Fat body proteome of Drosophila melanogaster third instar larvae: mtDNA mutator, rescued lines and control [1-165 of 661]

Fat body was dissected from third instar larvae that carry a proofreading-deficient mitochondrial DNA polymerase (POLγ D263A, encoded by tamas), which accumulate mtDNA mutations and normally die as larvae. Mutator larvae were compared with a wild-type tamas control and with mutator larvae made viable by losing one copy of dilp1 (an insulin-like peptide) or melted (a regulator of insulin and TOR signalling and of fat storage). The larval fat body is the insect counterpart of liver and adipose tissue and senses nutrients for the whole animal. In this model, excessive autophagy contributed to the pathology and the autophagy activator rapamycin worsened lethality, contrary to the usual view of inducing autophagy as beneficial in mitochondrial disease.

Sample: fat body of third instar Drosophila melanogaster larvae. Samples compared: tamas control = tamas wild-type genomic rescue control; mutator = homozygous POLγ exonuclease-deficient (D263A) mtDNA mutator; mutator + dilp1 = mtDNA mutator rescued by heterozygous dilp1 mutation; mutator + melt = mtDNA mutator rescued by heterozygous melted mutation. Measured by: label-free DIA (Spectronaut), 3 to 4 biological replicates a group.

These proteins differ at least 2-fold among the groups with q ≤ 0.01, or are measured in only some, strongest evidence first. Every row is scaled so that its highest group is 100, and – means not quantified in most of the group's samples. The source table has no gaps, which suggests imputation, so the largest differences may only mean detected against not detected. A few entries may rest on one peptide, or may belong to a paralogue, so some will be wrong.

1-Cys peroxiredoxin (Dmel\CG12896): tamas control = 2, mutator = 2, mutator + dilp1 = 70, mutator + melt = 100; UDP-glucuronosyltransferase (Ugt35C1): tamas control = 3, mutator = 19, mutator + dilp1 = 7, mutator + melt = 100; Probable cytochrome P450 12d1 proximal, mitochondrial (Cyp12d1-p): tamas control = 5, mutator = 100, mutator + dilp1 = 50, mutator + melt = 69; Uncharacterized protein, isoform A (CG33091): tamas control = 4, mutator = 5, mutator + dilp1 = 4, mutator + melt = 100; IP11926p (Dmel\CG11893): tamas control = 5, mutator = 8, mutator + dilp1 = 22, mutator + melt = 100; Inositol-1-monophosphatase (cg17026): tamas control = 3, mutator = 39, mutator + dilp1 = 47, mutator + melt = 100; Peptidase S1 domain-containing protein (SPH97): tamas control = 3, mutator = 100, mutator + dilp1 = 94, mutator + melt = 67; LP12691p (Dmel\CG16762): tamas control = 4, mutator = 100, mutator + dilp1 = 13, mutator + melt = 26; LP02775p (Dmel\CG16727): tamas control = 2, mutator = 21, mutator + dilp1 = 32, mutator + melt = 100; GH17980p (Dmel\CG3397): tamas control = 5, mutator = 100, mutator + dilp1 = 60, mutator + melt = 63; LP21536p (Dmel\CG14963): tamas control = 10, mutator = 100, mutator + dilp1 = 3, mutator + melt = 9; MFS domain-containing protein (CG15407): tamas control = 4, mutator = 39, mutator + dilp1 = 100, mutator + melt = 99; FI09204p (BcDNA:RH70154): tamas control = 7, mutator = 100, mutator + dilp1 = 5, mutator + melt = 5; FI22810p1 (Dmel\CG5853): tamas control = 10, mutator = 100, mutator + dilp1 = 7, mutator + melt = 8.
IP16508p (Dmel\CG10799): tamas control = 100, mutator = 75, mutator + dilp1 = 3, mutator + melt = 8; FI19428p1 (salt): tamas control = 5, mutator = 30, mutator + dilp1 = 100, mutator + melt = 80; Uncharacterized protein, isoform A (Dmel\CG33301): tamas control = 9, mutator = 5, mutator + dilp1 = 77, mutator + melt = 100; RE23041p (Dmel\CG8160): tamas control = 17, mutator = 100, mutator + dilp1 = 5, mutator + melt = 11; Ornithine decarboxylase 2 (Odc2): tamas control = 4, mutator = 6, mutator + dilp1 = 100, mutator + melt = 60; LP01339p (Dmel\CG10814): tamas control = 6, mutator = 20, mutator + dilp1 = 100, mutator + melt = 86; 5-hydroxyisourate hydrolase (anon-AE003828.1): tamas control = 5, mutator = 29, mutator + dilp1 = 26, mutator + melt = 100; Immune-induced peptides (IMPPP): tamas control = 8, mutator = 100, mutator + dilp1 = 6, mutator + melt = 8; UDP-glycosyltransferase family 37 member A2 (Ugt37A2): tamas control = 9, mutator = 18, mutator + dilp1 = 68, mutator + melt = 100; Carboxylic ester hydrolase (alpha-Est8): tamas control = 7, mutator = 100, mutator + dilp1 = 16, mutator + melt = 19; Frost (Fst): tamas control = 7, mutator = 100, mutator + dilp1 = 7, mutator + melt = 28; FI02923p (Smvt): tamas control = 7, mutator = 44, mutator + dilp1 = 51, mutator + melt = 100; Uncharacterized protein, isoform A (Dmel\CG13962): tamas control = 100, mutator = 8, mutator + dilp1 = 59, mutator + melt = 47; UDP-glucuronosyltransferase (Ugt49C1): tamas control = 8, mutator = 100, mutator + dilp1 = 40, mutator + melt = 68.
Glutathione S transferase E8, isoform A (GstE8): tamas control = 8, mutator = 100, mutator + dilp1 = 29, mutator + melt = 35; MFS domain-containing protein (Dmel\CG15221): tamas control = 7, mutator = 41, mutator + dilp1 = 45, mutator + melt = 100; Uncharacterized protein, isoform A (Bbd): tamas control = 14, mutator = 100, mutator + dilp1 = 8, mutator + melt = 10; Tetraspanin (Tsp42Eg): tamas control = 10, mutator = 13, mutator + dilp1 = 100, mutator + melt = 66; GEO09635p1 (Dmel\CG13315): tamas control = 6, mutator = 100, mutator + dilp1 = 30, mutator + melt = 28; MIP12608p (Dmel\CG43402): tamas control = 4, mutator = 100, mutator + dilp1 = 19, mutator + melt = 14; LP04053p (Dmel\CG17752): tamas control = 6, mutator = 47, mutator + dilp1 = 100, mutator + melt = 90; Glutathione S transferase E5 (GstE5): tamas control = 10, mutator = 55, mutator + dilp1 = 44, mutator + melt = 100; Leucine-rich repeat-containing protein 59 (CT11439): tamas control = 9, mutator = 100, mutator + dilp1 = 72, mutator + melt = 71; FI06026p (Dmel\CG16898): tamas control = 31, mutator = 12, mutator + dilp1 = 61, mutator + melt = 100; Probable cytochrome P450 6a18 (Cyp6a18): tamas control = 9, mutator = 37, mutator + dilp1 = 31, mutator + melt = 100; 3-hydroxyisobutyrate dehydrogenase, mitochondrial (Hibadh): tamas control = 17, mutator = 57, mutator + dilp1 = 100, mutator + melt = 83; Uncharacterized protein, isoform C (Dmel\CG8028): tamas control = 8, mutator = 40, mutator + dilp1 = 58, mutator + melt = 100; Chitinase-like protein Idgf1 (Idgf1): tamas control = 37, mutator = 100, mutator + dilp1 = 9, mutator + melt = 15.
GH28654p (CG8654-RA): tamas control = 12, mutator = 100, mutator + dilp1 = 27, mutator + melt = 41; RH39096p (CtsK2): tamas control = 14, mutator = 100, mutator + dilp1 = 12, mutator + melt = 12; Aquaporin (Drip): tamas control = 8, mutator = 47, mutator + dilp1 = 24, mutator + melt = 100; RH23644p (Dmel\CG7084): tamas control = 5, mutator = 46, mutator + dilp1 = 23, mutator + melt = 100; Arylalkylamine N-acetyltransferase-like 2 (AANATL2): tamas control = 16, mutator = 9, mutator + dilp1 = 87, mutator + melt = 100; Inositol-3-phosphate synthase (Inos): tamas control = 16, mutator = 11, mutator + dilp1 = 79, mutator + melt = 100; Attacin-A (AttA/AttB): tamas control = 100, mutator = 19, mutator + dilp1 = 8, mutator + melt = 8; Solute carrier organic anion transporter family member (Oatp58Dc): tamas control = 10, mutator = 54, mutator + dilp1 = 58, mutator + melt = 100; Limostatin, isoform B (Lst): tamas control = 100, mutator = 6, mutator + dilp1 = 13, mutator + melt = 16; Bomanin bicipital 3, isoform A (BomBc3): tamas control = 10, mutator = 100, mutator + dilp1 = 24, mutator + melt = 22; Cuticular protein 57A, isoform A (Cpr57A): tamas control = 27, mutator = 100, mutator + dilp1 = 14, mutator + melt = 6; Phenoloxidase-activating factor 2 (SPH93): tamas control = 8, mutator = 100, mutator + dilp1 = 13, mutator + melt = 14; V-type proton ATPase subunit a (Vha100-5): tamas control = 5, mutator = 50, mutator + dilp1 = 38, mutator + melt = 100; Cathepsin L1 (CtsL1): tamas control = 100, mutator = 99, mutator + dilp1 = 16, mutator + melt = 15.
GEO13356p1 (Dmel\CG34310): tamas control = 6, mutator = 38, mutator + dilp1 = 100, mutator + melt = 47; Meep (meep): tamas control = 100, mutator = 12, mutator + dilp1 = 30, mutator + melt = 31; Jetboil (jtb): tamas control = 100, mutator = 12, mutator + dilp1 = 8, mutator + melt = 10; Aldo_ket_red domain-containing protein (Dmel\CG12766): tamas control = 15, mutator = 15, mutator + dilp1 = 78, mutator + melt = 100; Proton-coupled folate transporter (Dmel\CG15553): tamas control = 100, mutator = 28, mutator + dilp1 = 16, mutator + melt = 13; LP21446p (Dmel\CG18563): tamas control = 100, mutator = 7, mutator + dilp1 = 21, mutator + melt = 17; Glutathione S transferase E6 (GstE6): tamas control = 15, mutator = 62, mutator + dilp1 = 50, mutator + melt = 100; GH13495p (Dmel\CG10513): tamas control = 15, mutator = 92, mutator + dilp1 = 54, mutator + melt = 100; Mitochondrial thiamine pyrophosphate carrier (Tpc1): tamas control = 5, mutator = 9, mutator + dilp1 = 80, mutator + melt = 100; Activity-regulated cytoskeleton associated protein 1 (Arc1): tamas control = 14, mutator = 100, mutator + dilp1 = 29, mutator + melt = 50; Carnitine O-octanoyltransferase, isoform A (CROT): tamas control = 16, mutator = 100, mutator + dilp1 = 26, mutator + melt = 39; Sorbitol dehydrogenase (Sord1): tamas control = 89, mutator = 17, mutator + dilp1 = 100, mutator + melt = 52; Protein amalgam (Ama): tamas control = 100, mutator = 23, mutator + dilp1 = 9, mutator + melt = 11; General odorant-binding protein 56a (Obp56a): tamas control = 27, mutator = 100, mutator + dilp1 = 10, mutator + melt = 19.
Nimrod C1, isoform A (NimC1): tamas control = 9, mutator = 100, mutator + dilp1 = 17, mutator + melt = 13; LP04239p (Dmel\CG32249): tamas control = 13, mutator = 100, mutator + dilp1 = 10, mutator + melt = 7; GH10642p (hebe): tamas control = 12, mutator = 66, mutator + dilp1 = 100, mutator + melt = 74; GH11066p (Dmel\CG10560): tamas control = 8, mutator = 18, mutator + dilp1 = 47, mutator + melt = 100; GH25158p (Dmel\CG5399): tamas control = 7, mutator = 100, mutator + dilp1 = 33, mutator + melt = 60; Transporter (DS03431.1): tamas control = 11, mutator = 48, mutator + dilp1 = 22, mutator + melt = 100; Uricase (Uro): tamas control = 12, mutator = 48, mutator + dilp1 = 34, mutator + melt = 100; ABC-type xenobiotic transporter (Mdr50): tamas control = 17, mutator = 23, mutator + dilp1 = 54, mutator + melt = 100; LP04613p (Dmel\CG10877): tamas control = 15, mutator = 68, mutator + dilp1 = 46, mutator + melt = 100; Glutaminase (GLS): tamas control = 18, mutator = 100, mutator + dilp1 = 56, mutator + melt = 84; LP15124p (Dmel\CG18477): tamas control = 100, mutator = 54, mutator + dilp1 = 18, mutator + melt = 11; Phosphoenolpyruvate carboxykinase [GTP] (Pepck1): tamas control = 13, mutator = 100, mutator + dilp1 = 63, mutator + melt = 68; Uncharacterized protein, isoform B (Dmel\CG31663): tamas control = 10, mutator = 100, mutator + dilp1 = 14, mutator + melt = 71; Heat shock protein 67B3 (Hsp67Bc): tamas control = 8, mutator = 18, mutator + dilp1 = 19, mutator + melt = 100.
Lysosomal thioesterase PPT2 homolog (Ppt2): tamas control = 100, mutator = 78, mutator + dilp1 = 17, mutator + melt = 26; GEO11102p1 (Dmel\CG34305): tamas control = 12, mutator = 100, mutator + dilp1 = 9, mutator + melt = 5; Acyl-CoA synthetase X1 R (Acsx1R): tamas control = 12, mutator = 24, mutator + dilp1 = 42, mutator + melt = 100; LP22879p (CG15018): tamas control = 6, mutator = 6, mutator + dilp1 = 51, mutator + melt = 100; Mucin 11A (Muc11A): tamas control = 10, mutator = 100, mutator + dilp1 = 13, mutator + melt = 31; Large ribosomal subunit protein mL55 (mRpL55): tamas control = 7, mutator = 7, mutator + dilp1 = 100, mutator + melt = 90; CHK domain-containing protein (Dmel\CG33511): tamas control = 45, mutator = 5, mutator + dilp1 = 58, mutator + melt = 100; Purple acid phosphatase (Dmel\CG1637): tamas control = 100, mutator = 23, mutator + dilp1 = 10, mutator + melt = 7; Uncharacterized protein, isoform A (Dmel\CG9444): tamas control = 100, mutator = 21, mutator + dilp1 = 20, mutator + melt = 17; Lectin type C (lectin-28C): tamas control = 11, mutator = 12, mutator + dilp1 = 82, mutator + melt = 100; Uncharacterized protein, isoform F (Dmel\CG30187): tamas control = 6, mutator = 10, mutator + dilp1 = 100, mutator + melt = 21; NOL1/NOP2/Sun domain family member 4 (l(2)10685): tamas control = 5, mutator = 59, mutator + dilp1 = 78, mutator + melt = 100; GH19849p (Dmel\CG6656): tamas control = 7, mutator = 49, mutator + dilp1 = 64, mutator + melt = 100; AT06841p1 (Dmel\CG11327): tamas control = 21, mutator = 5, mutator + dilp1 = 100, mutator + melt = 32.
FI21255p1 (BcDNA:SD08776): tamas control = 8, mutator = 13, mutator + dilp1 = 97, mutator + melt = 100; Carbonic anhydrase 2, isoform A (CAH2): tamas control = 100, mutator = 13, mutator + dilp1 = 9, mutator + melt = 13; Ornithine aminotransferase, mitochondrial (Oat): tamas control = 91, mutator = 19, mutator + dilp1 = 100, mutator + melt = 97; Battenin (Cln3): tamas control = 12, mutator = 84, mutator + dilp1 = 67, mutator + melt = 100; Uncharacterized protein, isoform B (Dmel\CG6908): tamas control = 100, mutator = 22, mutator + dilp1 = 19, mutator + melt = 62; Innexin inx7 (Inx7): tamas control = 11, mutator = 100, mutator + dilp1 = 26, mutator + melt = 69; RE18748p (Mterf4): tamas control = 10, mutator = 31, mutator + dilp1 = 70, mutator + melt = 100; GEO07775p1 (Dmel\CG11562): tamas control = 13, mutator = 17, mutator + dilp1 = 64, mutator + melt = 100; Kin of rumpel, isoform D (kumpel): tamas control = 21, mutator = 39, mutator + dilp1 = 18, mutator + melt = 100; Uncharacterized protein, isoform D (Dmel\CG8112): tamas control = 100, mutator = 6, mutator + dilp1 = 22, mutator + melt = 16; Ubiquinol-cytochrome c reductase complex assembly factor 6 (sloth2): tamas control = 8, mutator = 59, mutator + dilp1 = 98, mutator + melt = 100; RE64534p (Dmel\CG10208): tamas control = 8, mutator = 12, mutator + dilp1 = 25, mutator + melt = 100; Tequila, isoform G (teq): tamas control = 100, mutator = 22, mutator + dilp1 = 12, mutator + melt = 19; GEO12076p1 (Dmel\CG15152): tamas control = 15, mutator = 100, mutator + dilp1 = 18, mutator + melt = 57.
Uncharacterized protein, isoform A (Dmel\CG43060): tamas control = 100, mutator = 12, mutator + dilp1 = 8, mutator + melt = 9; Cathepsin D (cathD): tamas control = 79, mutator = 100, mutator + dilp1 = 20, mutator + melt = 29; Scavenger receptor acting in neural tissue and majority of rhodopsin is absent, isoform A (santa-maria): tamas control = 100, mutator = 14, mutator + dilp1 = 7, mutator + melt = 8; Putative inorganic phosphate cotransporter (Picot): tamas control = 7, mutator = 58, mutator + dilp1 = 48, mutator + melt = 100; GH11385p (Irc): tamas control = 100, mutator = 40, mutator + dilp1 = 27, mutator + melt = 20; UPF0598 protein CG30010 (CG30010): tamas control = 8, mutator = 8, mutator + dilp1 = 81, mutator + melt = 100; IP01824p (Tsp42Ek): tamas control = 100, mutator = 15, mutator + dilp1 = 59, mutator + melt = 54; AT27361p (Dmel\CG11891): tamas control = 11, mutator = 14, mutator + dilp1 = 14, mutator + melt = 100; Kazachoc, isoform D (kcc): tamas control = 14, mutator = 100, mutator + dilp1 = 23, mutator + melt = 48; Protein valois (vls): tamas control = 12, mutator = 60, mutator + dilp1 = 35, mutator + melt = 100; LD34157p (Dmel\CG10184): tamas control = 45, mutator = 23, mutator + dilp1 = 100, mutator + melt = 68; GH07301p (CT9987): tamas control = 100, mutator = 19, mutator + dilp1 = 37, mutator + melt = 48; L-serine deaminase (Srr): tamas control = 16, mutator = 100, mutator + dilp1 = 32, mutator + melt = 47; Heat shock protein 22 (Hsp22): tamas control = 12, mutator = 41, mutator + dilp1 = 47, mutator + melt = 100.
Cytochrome P450 4e3 (Cyp4e3): tamas control = 11, mutator = 100, mutator + dilp1 = 13, mutator + melt = 13; Large ribosomal subunit protein uL13m (mRpL13): tamas control = 12, mutator = 7, mutator + dilp1 = 100, mutator + melt = 37; Uncharacterized protein, isoform A (Dmel\CG32195): tamas control = 15, mutator = 53, mutator + dilp1 = 29, mutator + melt = 100; MFS domain-containing protein (Dmel\CG17751): tamas control = 15, mutator = 61, mutator + dilp1 = 34, mutator + melt = 100; Visgun, isoform E (vsg): tamas control = 100, mutator = 34, mutator + dilp1 = 27, mutator + melt = 22; RE01730p (Swim): tamas control = 26, mutator = 100, mutator + dilp1 = 11, mutator + melt = 20; Protein real-time (retm): tamas control = 15, mutator = 100, mutator + dilp1 = 18, mutator + melt = 27; Larval serum protein 1 beta chain (Lsp1beta): tamas control = 100, mutator = 54, mutator + dilp1 = 12, mutator + melt = 35; Succinate dehydrogenase assembly factor 4, mitochondrial (Sirup): tamas control = 24, mutator = 100, mutator + dilp1 = 14, mutator + melt = 17; Glutamine synthetase 1, mitochondrial (Gs1): tamas control = 47, mutator = 100, mutator + dilp1 = 16, mutator + melt = 27; ATPase ASNA1 homolog (CG1598): tamas control = 23, mutator = 100, mutator + dilp1 = 71, mutator + melt = 62; CHK domain ov2 (CHKov2): tamas control = 14, mutator = 100, mutator + dilp1 = 51, mutator + melt = 71; RE03883p (Dmel\CG13321): tamas control = 14, mutator = 50, mutator + dilp1 = 16, mutator + melt = 100; Serpin 42De, isoform B (Spn42De): tamas control = 19, mutator = 100, mutator + dilp1 = 18, mutator + melt = 52.
Uncharacterized protein, isoform A (Dmel\CG8034): tamas control = 32, mutator = 100, mutator + dilp1 = 25, mutator + melt = 23; Pummelig, isoform A (puml): tamas control = 17, mutator = 100, mutator + dilp1 = 28, mutator + melt = 45; Beta-N-acetylhexosaminidase (Hexo2): tamas control = 42, mutator = 100, mutator + dilp1 = 17, mutator + melt = 15; Cuticular protein 49Ac, isoform F (Cpr49Ac): tamas control = 100, mutator = 28, mutator + dilp1 = 12, mutator + melt = 24; Alkaline phosphatase 4 (Alp4): tamas control = 16, mutator = 77, mutator + dilp1 = 52, mutator + melt = 100; Glycerophosphocholine phosphodiesterase (Dmel\CG18135): tamas control = 100, mutator = 58, mutator + dilp1 = 18, mutator + melt = 32; Alcohol dehydrogenase (Dmel\CG18814): tamas control = 10, mutator = 42, mutator + dilp1 = 67, mutator + melt = 100; Uncharacterized protein, isoform D (Dmel\CG9380): tamas control = 18, mutator = 97, mutator + dilp1 = 51, mutator + melt = 100; Phosphoenolpyruvate carboxykinase (GTP) (Pepck2): tamas control = 16, mutator = 100, mutator + dilp1 = 65, mutator + melt = 98; Inwardly rectifying potassium channel 1, isoform F (Irk1): tamas control = 14, mutator = 100, mutator + dilp1 = 22, mutator + melt = 61; Hemolectin, isoform B (Hml): tamas control = 47, mutator = 100, mutator + dilp1 = 13, mutator + melt = 18; Solute carrier organic anion transporter family member (Oatp58Da): tamas control = 15, mutator = 53, mutator + dilp1 = 69, mutator + melt = 100; Uncharacterized protein, isoform B (CT35055): tamas control = 14, mutator = 47, mutator + dilp1 = 62, mutator + melt = 100; Alpha-Esterase-3, isoform A (alpha-Est3): tamas control = 20, mutator = 96, mutator + dilp1 = 32, mutator + melt = 100.
(S)-3-amino-2-methylpropionate transaminase (Gabat): tamas control = 18, mutator = 57, mutator + dilp1 = 62, mutator + melt = 100; UDP-glucuronosyltransferase (Ugt49B1): tamas control = 23, mutator = 100, mutator + dilp1 = 38, mutator + melt = 67; Eukaryotic translation initiation factor 4E-binding protein (Thor): tamas control = 100, mutator = 46, mutator + dilp1 = 9, mutator + melt = 28; Fumarylacetoacetase (Faa): tamas control = 15, mutator = 100, mutator + dilp1 = 49, mutator + melt = 88; UDP-glucuronosyltransferase (Ugt36E1): tamas control = 100, mutator = 88, mutator + dilp1 = 27, mutator + melt = 25; Probable cytochrome P450 6a20 (Cyp6a20): tamas control = 12, mutator = 17, mutator + dilp1 = 26, mutator + melt = 100; Carboxylic ester hydrolase (GH05741): tamas control = 17, mutator = 100, mutator + dilp1 = 14, mutator + melt = 14; FI23916p1 (13506): tamas control = 14, mutator = 100, mutator + dilp1 = 13, mutator + melt = 65; Cytochrome P450 6a2 (Cyp6a2): tamas control = 100, mutator = 24, mutator + dilp1 = 23, mutator + melt = 36; Phenoloxidase-activating factor 2 (Dmel\CG8586): tamas control = 100, mutator = 10, mutator + dilp1 = 11, mutator + melt = 10; Ubiquitin-like modifier-activating enzyme ATG7 (Atg7): tamas control = 100, mutator = 39, mutator + dilp1 = 22, mutator + melt = 28.

Several detoxification enzymes, including Cyp12d1-p, GstE8 and the UDP-glucuronosyltransferases Ugt35C1 and Ugt49C1, are lowest in the tamas control and higher in the mutator and in both rescued lines. Immune-induced peptides peak in the unrescued mutator, and the autophagy enzyme Atg7 peaks in the control.